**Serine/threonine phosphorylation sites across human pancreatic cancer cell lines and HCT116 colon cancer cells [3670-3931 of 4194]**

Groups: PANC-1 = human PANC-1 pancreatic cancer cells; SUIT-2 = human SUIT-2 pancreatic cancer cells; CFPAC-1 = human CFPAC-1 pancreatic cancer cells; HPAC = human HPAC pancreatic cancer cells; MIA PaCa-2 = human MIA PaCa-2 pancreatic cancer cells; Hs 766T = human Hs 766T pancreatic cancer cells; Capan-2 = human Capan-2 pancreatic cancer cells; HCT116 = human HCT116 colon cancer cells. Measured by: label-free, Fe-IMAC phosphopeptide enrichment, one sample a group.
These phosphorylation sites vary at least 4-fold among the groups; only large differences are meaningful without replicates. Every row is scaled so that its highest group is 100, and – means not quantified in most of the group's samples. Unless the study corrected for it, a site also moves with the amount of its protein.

gene name,residue,accession,description,PANC-1,SUIT-2,CFPAC-1,HPAC,MIA PaCa-2,Hs 766T,Capan-2,HCT116
RPS8,T130,P62241,Small ribosomal subunit protein eS8,–,27,100,–,78,–,18,37
ZSWIM8,S1130,A7E2V4,Zinc finger SWIM domain-containing protein 8,100,89,72,60,79,–,44,23
PARN,S163,O95453,Poly(A)-specific ribonuclease PARN,–,–,–,12,64,77,57,100
SIPA1L3,S158,O60292,Signal-induced proliferation-associated 1-like protein 3,56,100,100,25,–,15,44,–
LMO7,T932,Q8WWI1,LIM domain only protein 7,–,13,36,89,15,53,100,–
PAK6,S351,Q9NQU5,Serine/threonine-protein kinase PAK 6,–,–,–,–,–,–,14,100
KIAA1217,S1794,Q5T5P2,Sickle tail protein homolog,15,13,62,–,18,100,24,10
PKP2,S154,Q99959,Plakophilin-2,–,30,70,100,35,–,90,20
ARHGAP31,S387,Q2M1Z3,Rho GTPase-activating protein 31,5,10,–,–,–,100,–,–
YEATS2,S447,Q9ULM3,YEATS domain-containing protein 2,–,43,18,–,37,35,–,100
MAP2K2/MAP2K1,S226,P36507,Dual specificity mitogen-activated protein kinase kinase 2,33,22,55,100,24,38,23,29
CIZ1,S838,Q9ULV3,Cip1-interacting zinc finger protein,15,41,–,24,61,54,60,100
CBX8,S265,Q9HC52,Chromobox protein homolog 8,19,–,–,–,–,–,–,100
CARMIL1,S1101,Q5VZK9,F-actin-uncapping protein LRRC16A,–,16,100,–,–,–,–,25
ARAP3,S1444,Q8WWN8,"Arf-GAP with Rho-GAP domain, ANK repeat and PH domain-containing protein 3",–,4,–,–,11,100,7,–
DCDC2,S270,Q9UHG0,Doublecortin domain-containing protein 2,–,100,7,–,13,–,–,–
ABLIM1,S677,O14639,Actin-binding LIM protein 1,100,58,19,51,–,–,70,–
BLTP3B,S1402,A0JNW5,Bridge-like lipid transfer protein family member 3B,43,22,62,–,–,100,–,29
TANC1,S1668,Q9C0D5,Protein TANC1,49,63,14,39,33,100,30,–
PDXDC1,T691,Q6P996,Pyridoxal-dependent decarboxylase domain-containing protein 1,–,–,100,–,25,13,49,–
ANXA2/ANXA2P2,S164,P07355,Annexin A2,100,–,96,92,20,–,–,–
RTKN,S543,Q9BST9,Rhotekin,100,65,43,16,64,6,15,30
DDX54,S39 and/or S41,Q8TDD1,ATP-dependent RNA helicase DDX54,30,38,23,42,63,27,22,100
SH3PXD2A,S567,Q5TCZ1,SH3 and PX domain-containing protein 2A,24,–,8,–,–,100,–,–
DDHD1,S727,Q8NEL9,Phospholipase DDHD1,19,49,–,–,22,77,–,100
RPS6KA1,T359,Q15418,Ribosomal protein S6 kinase alpha-1,16,–,100,–,22,50,–,47
KRT8,S44,P05787,"Keratin, type II cytoskeletal 8",–,22,–,100,25,9,21,3
FAM169A,S399,Q9Y6X4,Soluble lamin-associated protein of 75 kDa,51,39,100,86,15,–,59,64
AKAP12,S644 and/or S645,Q02952,A-kinase anchor protein 12,21,12,11,–,20,–,–,100
FARP2,S439,O94887,"FERM, ARHGEF and pleckstrin domain-containing protein 2",–,–,–,–,100,–,–,22
STMN1,S4,P16949,Stathmin,16,8,100,49,–,9,32,12
NIBAN2,S624,Q96TA1,Protein Niban 2,16,–,22,73,83,37,100,–
R3HDM2,S855,Q9Y2K5,R3H domain-containing protein 2,32,–,10,8,–,100,38,59
DDX3X,S90,O00571,ATP-dependent RNA helicase DDX3X,42,47,90,24,33,100,46,49
DNMT1,S127,P26358,DNA (cytosine-5)-methyltransferase 1,35,69,–,–,49,38,19,100
HIRIP3,S339,Q9BW71,HIRA-interacting protein 3,10,–,–,–,–,35,100,–
ATAD2,S1243,Q6PL18,ATPase family AAA domain-containing protein 2,26,61,–,38,51,100,39,21
ZNF516,S116,Q92618,Zinc finger protein 516,47,31,–,20,28,38,50,100
CLDN1,S206,O95832,Claudin-1,17,100,7,–,33,67,16,–
CAMK2D,S319,Q13557,Calcium/calmodulin-dependent protein kinase type II subunit delta,27,26,20,–,12,100,34,–
FOXO1,S287,Q12778,Forkhead box protein O1,–,–,22,28,–,100,–,–
TP53BP1,S1701 and/or S1705,Q12888,TP53-binding protein 1,50,29,21,–,55,–,100,–
WNK1,S174,Q9H4A3,Serine/threonine-protein kinase WNK1,100,23,–,36,89,64,38,22
ANLN,T194,Q9NQW6,Anillin,–,34,–,34,100,–,44,14
PKP2,S135,Q99959,Plakophilin-2,–,11,100,83,37,13,71,37
ZC3H4,S904,Q9UPT8,Zinc finger CCCH domain-containing protein 4,–,–,–,–,100,24,58,28
DSG2,S782,Q14126,Desmoglein-2,–,–,64,49,100,24,18,48
TJP2,S702,Q9UDY2,Tight junction protein 2,–,–,22,100,18,16,84,5
PACSIN2,T311,Q9UNF0,Protein kinase C and casein kinase substrate in neurons protein 2,56,28,100,38,21,48,63,20
JUN,S63,P05412,Transcription factor Jun,78,100,68,16,70,17,9,58
RILP,S314 and/or S315,Q96NA2,Rab-interacting lysosomal protein,100,16,–,84,–,60,52,15
GAB1,S419,Q13480,GRB2-associated-binding protein 1,–,26,64,35,23,36,100,24
CARMIL1,S1261,Q5VZK9,F-actin-uncapping protein LRRC16A,–,52,100,–,–,33,34,15
BAIAP2,S492,Q9UQB8,BAR/IMD domain-containing adapter protein 2,100,10,62,34,46,27,45,23
SSH1,S897,Q8WYL5,Protein phosphatase Slingshot homolog 1,41,–,43,–,23,100,25,39
FOXO3,S253,O43524,Forkhead box protein O3,52,30,29,100,10,–,13,65
PRP4K,S394 and/or S396,Q13523,Serine/threonine-protein kinase PRP4 homolog,–,1,–,24,41,–,–,100
DDX24,S82,Q9GZR7,ATP-dependent RNA helicase DDX24,23,44,57,22,64,60,91,100
EEPD1,S25,Q7L9B9,Endonuclease/exonuclease/phosphatase family domain-containing protein 1,100,30,30,–,21,40,47,–
REPS2,S254,Q8NFH8,RalBP1-associated Eps domain-containing protein 2,–,–,16,19,8,–,100,–
KRT8,S445,P05787,"Keratin, type II cytoskeletal 8",15,20,–,100,18,–,–,–
ARID3A,S119,Q99856,AT-rich interactive domain-containing protein 3A,100,69,37,49,18,–,–,43
PI4KB,T263,Q9UBF8,Phosphatidylinositol 4-kinase beta,–,89,8,–,52,96,100,–
GRAMD2B,S221 and/or S225,Q96HH9,GRAM domain-containing protein 2B,–,25,100,37,–,–,60,–
ERBB2,S1174,P04626,Receptor tyrosine-protein kinase erbB-2,–,13,100,73,9,–,88,19
ALS2,S1335,Q96Q42,Alsin,100,23,–,–,–,–,–,–
AJUBA,S133,Q96IF1,LIM domain-containing protein ajuba,36,10,34,100,–,30,–,–
LIMK2,S293,P53671,LIM domain kinase 2,–,–,24,100,27,39,20,19
SLC12A6,S1032,Q9UHW9,Solute carrier family 12 member 6,58,18,75,39,33,100,43,54
APC,S2093,P25054,Adenomatous polyposis coli protein,36,47,40,17,34,26,28,100
EML4,S176,Q9HC35,Echinoderm microtubule-associated protein-like 4,67,100,21,25,13,7,42,45
OSBP,S386 and/or S389,P22059,Oxysterol-binding protein 1,22,22,100,–,18,6,62,11
WDR11,S208,Q9BZH6,WD repeat-containing protein 11,100,–,–,25,58,42,41,27
PLEKHG3,S741,A1L390,Pleckstrin homology domain-containing family G member 3,47,20,100,68,27,64,45,53
HECTD1,S1772,Q9ULT8,E3 ubiquitin-protein ligase HECTD1,–,23,68,–,8,–,–,100
EP400,S736,Q96L91,E1A-binding protein p400,99,57,20,–,89,59,45,100
CLIP1,S195,P30622,CAP-Gly domain-containing linker protein 1,100,74,57,34,52,62,23,82
TMSB10,T23,P63313,Thymosin beta-10,42,22,7,15,33,100,65,64
MIA2,S1144 and/or S1156,Q96PC5,Melanoma inhibitory activity protein 2,100,14,22,35,17,11,14,–
RBL1,T385,P28749,Retinoblastoma-like protein 1,10,42,–,10,100,97,35,–
MTMR1,S49,Q13613,Phosphatidylinositol-3-phosphate phosphatase MTMR1,80,48,100,39,–,15,–,19
CPSF1,S756,Q10570,Cleavage and polyadenylation specificity factor subunit 1,50,53,–,22,92,100,–,91
PRKAB2,S184,O43741,5'-AMP-activated protein kinase subunit beta-2,92,19,36,58,57,29,26,100
OXR1,S204,Q8N573,Oxidation resistance protein 1,9,20,33,100,–,75,84,–
NFIA,S319,Q12857,Nuclear factor 1 A-type,22,55,29,25,37,100,–,–
TAF2,S1185,Q6P1X5,Transcription initiation factor TFIID subunit 2,48,36,23,24,64,43,37,100
SYTL2,S562,Q9HCH5,Synaptotagmin-like protein 2,24,–,–,–,–,–,–,100
PRKDC,S2672,P78527,DNA-dependent protein kinase catalytic subunit,100,91,–,–,–,25,27,43
SHROOM3,S890,Q8TF72,Protein Shroom3,–,58,58,100,22,74,94,21
TANC2,S169,Q9HCD6,Protein TANC2,59,21,100,–,–,–,–,–
SLK,S347 and/or S348,Q9H2G2,STE20-like serine/threonine-protein kinase,39,72,100,68,26,79,58,11
RAD54L2,S1169 and/or S1172,Q9Y4B4,Helicase ARIP4,–,100,11,43,–,36,–,47
DAXX,S702,Q9UER7,Death domain-associated protein 6,74,97,34,25,100,–,–,97
TAOK1,S445,Q7L7X3,Serine/threonine-protein kinase TAO1,100,58,71,39,24,41,16,16
YOD1,S130,Q5VVQ6,Ubiquitin thioesterase OTU1,3,–,38,47,42,100,23,–
ZFC3H1,S655,O60293,Zinc finger C3H1 domain-containing protein,92,100,34,21,–,–,–,–
USP1,S475,O94782,Ubiquitin carboxyl-terminal hydrolase 1,–,100,–,–,65,–,21,–
SENP3,T176,Q9H4L4,Sentrin-specific protease 3,–,44,–,33,100,17,22,–
RAB11FIP5,S188,Q9BXF6,Rab11 family-interacting protein 5,48,100,–,70,81,–,34,8
MACF1,S3331,Q9UPN3,"Microtubule-actin cross-linking factor 1, isoforms 1/2/3/4/5",100,29,5,–,–,72,–,–
KDM2A,T713 and/or S718,Q9Y2K7,Lysine-specific demethylase 2A,42,58,23,100,39,51,59,50
CDC42EP4,S138 and/or S142,Q9H3Q1,Cdc42 effector protein 4,89,58,67,34,35,45,100,21
HJURP,S489,Q8NCD3,Holliday junction recognition protein,100,43,51,23,49,33,–,–
RERE,S594,Q9P2R6,Arginine-glutamic acid dipeptide repeats protein,59,44,48,100,31,23,47,25
ARHGAP12,S215,Q8IWW6,Rho GTPase-activating protein 12,15,37,74,30,47,21,89,100
SMARCD3,S175,Q6STE5,SWI/SNF-related matrix-associated actin-dependent regulator of chromatin subfamily D member 3,100,–,–,–,24,–,24,37
NAB1,S328,Q13506,NGFI-A-binding protein 1,6,9,12,30,14,100,11,31
KRT18,S401,P05783,"Keratin, type I cytoskeletal 18",–,–,–,100,40,–,17,23
MPLKIP,S40,Q8TAP9,M-phase-specific PLK1-interacting protein,–,30,100,13,18,10,–,23
EFHD2,S11,Q96C19,EF-hand domain-containing protein D2,78,45,54,35,64,100,72,15
LUZP1,T958,Q86V48,Leucine zipper protein 1,26,36,–,23,100,44,–,–
BAZ1B,S349,Q9UIG0,Tyrosine-protein kinase BAZ1B,95,68,–,22,65,100,48,62
MASTL,S370,Q96GX5,Serine/threonine-protein kinase greatwall,52,79,47,12,98,100,46,46
ITPRID2,S1063,P28290,Protein ITPRID2,54,90,100,39,21,–,22,93
DOCK7,S910,Q96N67,Dedicator of cytokinesis protein 7,37,12,42,24,23,–,–,100
RRAGB,S4,Q5VZM2,Ras-related GTP-binding protein B,100,18,–,–,–,40,–,–
FAM83H,S667,Q6ZRV2,Protein FAM83H,46,15,100,99,35,–,56,32
MAP1B,S541,P46821,Microtubule-associated protein 1B,100,57,–,18,–,17,6,4
GOLGB1,S3010,Q14789,Golgin subfamily B member 1,71,22,100,–,24,26,–,–
MAP1A,S526 and/or S527,P78559,Microtubule-associated protein 1A,–,–,27,–,–,8,9,100
TRA2A,S14,Q13595,Transformer-2 protein homolog alpha,38,41,33,71,49,56,100,25
TBC1D4,S754,O60343,TBC1 domain family member 4,–,41,–,25,63,100,30,87
AKAP11,S1337,Q9UKA4,A-kinase anchor protein 11,37,24,21,16,35,93,20,100
TRIM56,T442,Q9BRZ2,E3 ubiquitin-protein ligase TRIM56,100,87,22,32,34,35,34,47
IRF2BPL,S334,Q9H1B7,Probable E3 ubiquitin-protein ligase IRF2BPL,27,44,61,32,22,9,100,49
PIEZO1,S1646,Q92508,Piezo-type mechanosensitive ion channel component 1,11,23,51,100,60,95,62,25
CDCA8,S219,Q53HL2,Borealin,69,63,29,19,100,–,59,–
STEAP3,S17,Q658P3,Metalloreductase STEAP3,100,29,–,–,–,–,12,24
DYNC1LI1,S421,Q9Y6G9,Cytoplasmic dynein 1 light intermediate chain 1,69,53,–,15,42,57,31,100
PROSER2,S18,Q86WR7,Proline and serine-rich protein 2,–,14,100,32,56,–,81,14
RPL34,S12,P49207,Large ribosomal subunit protein eL34,47,41,47,–,100,32,10,95
PTBP3,S56,O95758,Polypyrimidine tract-binding protein 3,–,32,74,100,–,10,83,17
PPFIBP1,S579,Q86W92,Liprin-beta-1,34,–,–,18,38,–,40,100
MLF1,S34,P58340,Myeloid leukemia factor 1,27,8,13,6,25,7,–,100
BRAF,T401,P15056,Serine/threonine-protein kinase B-raf,49,31,48,100,19,35,71,–
MDC1,S168,Q14676,Mediator of DNA damage checkpoint protein 1,100,55,42,37,57,16,12,48
PAWR,S259,Q96IZ0,PRKC apoptosis WT1 regulator protein,34,23,31,–,100,36,–,–
SYTL4,S217,Q96C24,Synaptotagmin-like protein 4,–,28,49,47,73,100,49,11
CTNND1,S864,O60716,Catenin delta-1,–,–,60,50,14,100,94,30
PPP1R12A,S422,O14974,Protein phosphatase 1 regulatory subunit 12A,35,100,27,25,82,23,16,–
MAP1A,S1600,P78559,Microtubule-associated protein 1A,9,11,15,–,–,–,–,100
NFIC,S305,P08651,Nuclear factor 1 C-type,100,79,46,25,–,59,–,–
PDXDC1,S736,Q6P996,Pyridoxal-dependent decarboxylase domain-containing protein 1,100,37,–,18,–,–,67,–
STRIP2,S318,Q9ULQ0,Striatin-interacting protein 2,–,39,–,100,–,60,21,26
AKAP12,T1484,Q02952,A-kinase anchor protein 12,29,24,24,–,29,–,–,100
CD276,S525,Q5ZPR3,CD276 antigen,30,14,100,14,21,24,55,88
DTL,S485 and/or S487,Q9NZJ0,Denticleless protein homolog,10,–,12,–,36,100,–,–
KRT18,S398,P05783,"Keratin, type I cytoskeletal 18",47,–,99,100,33,–,12,–
YBX3,S324,P16989,Y-box-binding protein 3,–,16,–,34,–,100,–,76
PPP2R3A,S181,Q06190,Serine/threonine-protein phosphatase 2A regulatory subunit B'' subunit alpha,12,4,50,13,100,9,10,40
HSF1,S314,Q00613,Heat shock factor protein 1,70,83,21,86,76,100,64,87
PLEKHA7,T472,Q6IQ23,Pleckstrin homology domain-containing family A member 7,–,–,11,–,–,–,100,–
OSBPL3,S437,Q9H4L5,Oxysterol-binding protein-related protein 3,26,24,100,38,52,67,49,51
R3HDM2,S349,Q9Y2K5,R3H domain-containing protein 2,67,–,15,–,–,100,53,68
FKBP15,S346,Q5T1M5,FK506-binding protein 15,–,–,–,29,16,100,57,16
RASAL2,S641,Q9UJF2,Ras GTPase-activating protein nGAP,62,100,63,50,–,25,–,–
SRGAP2,S994,O75044,SLIT-ROBO Rho GTPase-activating protein 2,–,–,100,–,–,17,42,–
SLC9A1,S703,P19634,Sodium/hydrogen exchanger 1,18,25,24,62,32,64,100,26
RERE,S656,Q9P2R6,Arginine-glutamic acid dipeptide repeats protein,85,53,77,100,29,76,80,19
TERF2,S365,Q15554,Telomeric repeat-binding factor 2,18,48,22,19,49,100,41,94
MRTFB,S225,Q9ULH7,Myocardin-related transcription factor B,100,29,40,40,–,19,26,21
CARMIL1,S1288,Q5VZK9,F-actin-uncapping protein LRRC16A,–,39,100,35,14,17,28,27
DMAP1,T445,Q9NPF5,DNA methyltransferase 1-associated protein 1,86,54,24,55,100,77,75,94
AHNAK,S1010,Q09666,Neuroblast differentiation-associated protein AHNAK,21,–,28,19,8,100,18,–
PLEC,S1047,Q15149,Plectin,43,28,100,67,26,78,87,9
RBCK1,S50,Q9BYM8,RanBP-type and C3HC4-type zinc finger-containing protein 1,–,12,100,–,–,–,24,–
MICAL3,S1310,Q7RTP6,[F-actin]-monooxygenase MICAL3,50,100,79,26,83,29,11,26
CHAF1B,S458,Q13112,Chromatin assembly factor 1 subunit B,–,69,9,–,38,–,34,100
ARHGEF18,S921,Q6ZSZ5,Rho guanine nucleotide exchange factor 18,73,60,100,–,71,20,65,71
BTN2A2/BTN2A1,S522,Q8WVV5,Butyrophilin subfamily 2 member A2,55,38,100,8,18,27,16,–
LUC7L2,S18,Q9Y383,Putative RNA-binding protein Luc7-like 2,13,73,21,50,37,44,100,26
ABLIM2,S364,Q6H8Q1,Actin-binding LIM protein 2,–,–,–,–,–,100,13,30
CAV1,Y14,Q03135,Caveolin-1,–,14,–,12,100,100,–,–
S100A11,S5,P31949,Protein S100-A11,–,–,100,84,15,69,28,18
NIBAN1,S646,Q9BZQ8,Protein Niban 1,8,70,–,100,–,88,–,–
USP11,S948,P51784,Ubiquitin carboxyl-terminal hydrolase 11,36,28,47,28,31,36,23,100
NR2F6,S34 and/or S40,P10588,Nuclear receptor subfamily 2 group F member 6,39,23,36,56,27,–,100,–
SUFU,S342,Q9UMX1,Suppressor of fused homolog,–,–,–,–,23,100,–,–
RBL2,S1112,Q08999,Retinoblastoma-like protein 2,28,60,37,27,52,18,100,17
BDKRB2,S375,P30411,B2 bradykinin receptor,–,–,–,–,–,17,100,–
TOPBP1,S888,Q92547,DNA topoisomerase 2-binding protein 1,24,–,–,36,100,–,31,40
SHB,S211,Q15464,SH2 domain-containing adapter protein B,48,76,100,46,17,47,41,10
TBC1D23,T562,Q9NUY8,TBC1 domain family member 23,100,24,50,–,55,–,44,–
RGS14,S288,O43566,Regulator of G-protein signaling 14,–,12,100,–,20,18,13,–
SH2B3,S150,Q9UQQ2,SH2B adapter protein 3,87,100,23,–,70,67,–,–
ARFGEF3,S1991,Q5TH69,Brefeldin A-inhibited guanine nucleotide-exchange protein 3,–,64,72,100,25,–,59,11
MARK2,T596,Q7KZI7,Serine/threonine-protein kinase MARK2,62,33,–,25,60,54,100,21
NOTCH2,S2081,Q04721,Neurogenic locus notch homolog protein 2,–,100,98,–,55,22,23,84
TACC3,S317,Q9Y6A5,Transforming acidic coiled-coil-containing protein 3,67,41,–,23,–,64,77,100
BOD1L1,S482 and/or S484,Q8NFC6,Biorientation of chromosomes in cell division protein 1-like 1,22,35,43,42,87,50,100,61
PRAG1,S782,Q86YV5,Inactive tyrosine-protein kinase PRAG1,47,22,45,100,–,45,–,29
SLC12A7,S62,Q9Y666,Solute carrier family 12 member 7,100,–,12,58,–,–,16,–
PBXIP1,S43,Q96AQ6,Pre-B-cell leukemia transcription factor-interacting protein 1,24,29,100,71,45,59,65,36
BUD13,T123,Q9BRD0,BUD13 homolog,25,48,37,32,100,26,43,77
SQSTM1,S207,Q13501,Sequestosome-1,100,7,52,–,–,–,44,33
SSH3,S13,Q8TE77,Protein phosphatase Slingshot homolog 3,–,19,22,100,–,14,40,–
RPL19,S189,P84098,Large ribosomal subunit protein eL19,18,27,36,7,38,100,18,50
SQSTM1,S291,Q13501,Sequestosome-1,28,–,100,13,10,–,16,–
RPL15,S34,P61313,Large ribosomal subunit protein eL15,65,37,74,10,62,38,–,100
HNRNPD,S82,Q14103,Heterogeneous nuclear ribonucleoprotein D0,39,–,62,100,–,14,39,60
NHSL3,S906,Q9P206,NHS-like protein 3,–,39,100,100,17,59,71,–
MPLKIP,T10,Q8TAP9,M-phase-specific PLK1-interacting protein,100,26,67,9,–,–,–,–
MAP3K11,S524,Q16584,Mitogen-activated protein kinase kinase kinase 11,100,52,41,39,51,83,46,13
NCAPH2,S284,Q6IBW4,Condensin-2 complex subunit H2,54,74,13,46,48,86,30,100
BIRC6,S473,Q9NR09,Dual E2 ubiquitin-conjugating enzyme/E3 ubiquitin-protein ligase BIRC6,–,–,–,–,34,22,–,100
TEX2,S196,Q8IWB9,Testis-expressed protein 2,–,25,–,–,12,100,23,87
OAS1,S50,P00973,2'-5'-oligoadenylate synthase 1,–,–,26,100,–,–,12,–
USP20,S373 and/or T377,Q9Y2K6,Ubiquitin carboxyl-terminal hydrolase 20,14,23,33,63,40,44,65,100
KIAA1671,S465,Q9BY89,Uncharacterized protein KIAA1671,34,13,44,17,–,100,20,–
SH3BGRL2,S103,Q9UJC5,SH3 domain-binding glutamic acid-rich-like protein 2,–,–,79,100,–,–,19,–
NOLC1,S643,Q14978,Nucleolar and coiled-body phosphoprotein 1,37,71,14,14,36,45,27,100
API5,T461,Q9BZZ5,Apoptosis inhibitor 5,–,100,–,16,–,–,–,–
LIMA1,S583,Q9UHB6,LIM domain and actin-binding protein 1,54,25,100,52,65,62,85,–
GTF2F1,S433,P35269,General transcription factor IIF subunit 1,33,22,39,65,100,–,85,–
SH3BP1/BARGIN,S550,Q9Y3L3,SH3 domain-binding protein 1,–,21,–,–,14,–,12,100
ANAPC1,S60,Q9H1A4,Anaphase-promoting complex subunit 1,–,100,–,–,86,25,–,21
ANP32A/ANP32D,S17,P39687,Acidic leucine-rich nuclear phosphoprotein 32 family member A,85,27,100,35,37,9,13,44
C1orf226,S222,A1L170,Uncharacterized protein C1orf226,21,14,–,55,100,35,22,16
LMNB1,S405 and/or S408,P20700,Lamin-B1,–,14,33,100,–,–,–,–
EPN1,S5,Q9Y6I3,Epsin-1,100,40,31,51,18,47,21,–
SAMD1,S425,Q6SPF0,Sterile alpha motif domain-containing protein 1,–,12,–,–,–,15,15,100
ZBED6,S381,P86452,Zinc finger BED domain-containing protein 6,83,52,91,99,100,–,37,12
ACAD10,S9,Q6JQN1,Acyl-CoA dehydrogenase family member 10,14,34,100,84,–,66,32,–
CCDC85C,S258,A6NKD9,Coiled-coil domain-containing protein 85C,–,33,59,49,100,31,40,18
LAMTOR1,S27,Q6IAA8,Ragulator complex protein LAMTOR1,59,100,43,20,51,48,93,63
ETS1,T38,P14921,Protein C-ets-1,22,100,25,50,96,21,9,–
C6orf132,T297,Q5T0Z8,Uncharacterized protein C6orf132,–,–,55,100,12,–,45,–
SMN1,T69,Q16637,Survival motor neuron protein,37,–,19,8,19,22,–,100
CLASP1,S594,Q7Z460,CLIP-associating protein 1,78,53,100,63,–,32,33,12
ROBO1,T1240,Q9Y6N7,Roundabout homolog 1,100,–,–,–,12,–,–,–
TANC1,S63,Q9C0D5,Protein TANC1,89,73,33,100,74,44,59,10
CAMSAP2,S1019,Q08AD1,Calmodulin-regulated spectrin-associated protein 2,100,73,71,41,22,79,32,42
SUPT7L,S108,O94864,STAGA complex 65 subunit gamma,49,52,–,26,48,49,100,21
GOLGA5,S116,Q8TBA6,Golgin subfamily A member 5,21,70,100,29,60,30,69,35
LMO7,T753,Q8WWI1,LIM domain only protein 7,–,–,28,100,12,16,27,–
BLVRA,S230,P53004,Biliverdin reductase A,52,31,100,–,24,13,–,–
CDC42EP4,S109,Q9H3Q1,Cdc42 effector protein 4,100,23,81,85,9,21,53,–
CHAMP1,S297,Q96JM3,Chromosome alignment-maintaining phosphoprotein 1,24,100,9,58,83,57,29,98
WDR47,S312,O94967,WD repeat-containing protein 47,–,–,–,–,–,100,14,–
STK26/STK24/STK25,T172,Q9P289,Serine/threonine-protein kinase 26,–,–,–,47,37,25,100,–
NHSL3,S504,Q9P206,NHS-like protein 3,18,33,51,100,23,54,61,–
LIMA1,T57,Q9UHB6,LIM domain and actin-binding protein 1,–,38,100,90,–,19,68,–
ZBTB21,S422,Q9ULJ3,Zinc finger and BTB domain-containing protein 21,22,45,–,24,21,–,23,100
CENPC,S177,Q03188,Centromere protein C,48,71,20,22,100,55,68,81
MAP7D1,S70,Q3KQU3,MAP7 domain-containing protein 1,–,91,21,20,52,100,–,–
CAMK1D,T180,Q8IU85,Calcium/calmodulin-dependent protein kinase type 1D,15,100,–,–,–,50,89,21
PDXDC1,S721,Q6P996,Pyridoxal-dependent decarboxylase domain-containing protein 1,–,–,4,54,–,22,100,18
SLC4A7,T1167,Q9Y6M7,Sodium bicarbonate cotransporter 3,100,45,–,91,–,11,10,–
AHNAK2,S4477,Q8IVF2,Protein AHNAK2,100,58,49,8,53,5,15,–
FIP1L1,S259,Q6UN15,Pre-mRNA 3'-end-processing factor FIP1,–,40,22,6,63,46,36,100
SYTL2,S571,Q9HCH5,Synaptotagmin-like protein 2,28,–,18,100,–,–,–,77
MYL12A/MYL12B/MYL9,T18,P19105,Myosin regulatory light chain 12A,28,100,84,39,70,61,51,11
CEP170,S667,Q5SW79,Centrosomal protein of 170 kDa,27,–,30,–,–,100,15,–
MSH6,S830,P52701,DNA mismatch repair protein Msh6,23,50,18,–,63,40,25,100
BRD8,T175,Q9H0E9,Bromodomain-containing protein 8,40,49,–,24,100,64,36,36
ATP2A2,S663,P16615,Sarcoplasmic/endoplasmic reticulum calcium ATPase 2,67,23,77,100,29,27,58,60
PPARG,S112,P37231,Peroxisome proliferator-activated receptor gamma,–,14,18,100,29,–,77,–
IGFBP1,S194,P08833,Insulin-like growth factor-binding protein 1,–,100,7,–,34,–,–,–
PPM1F,S454,P49593,Protein phosphatase 1F,11,16,–,–,45,100,–,–
AKAP12,S648,Q02952,A-kinase anchor protein 12,–,–,17,–,–,–,–,100
LIMCH1,S192,Q9UPQ0,LIM and calponin homology domains-containing protein 1,–,–,38,15,100,–,–,–
RBM34,S14,P42696,RNA-binding protein 34,67,23,31,53,28,76,32,100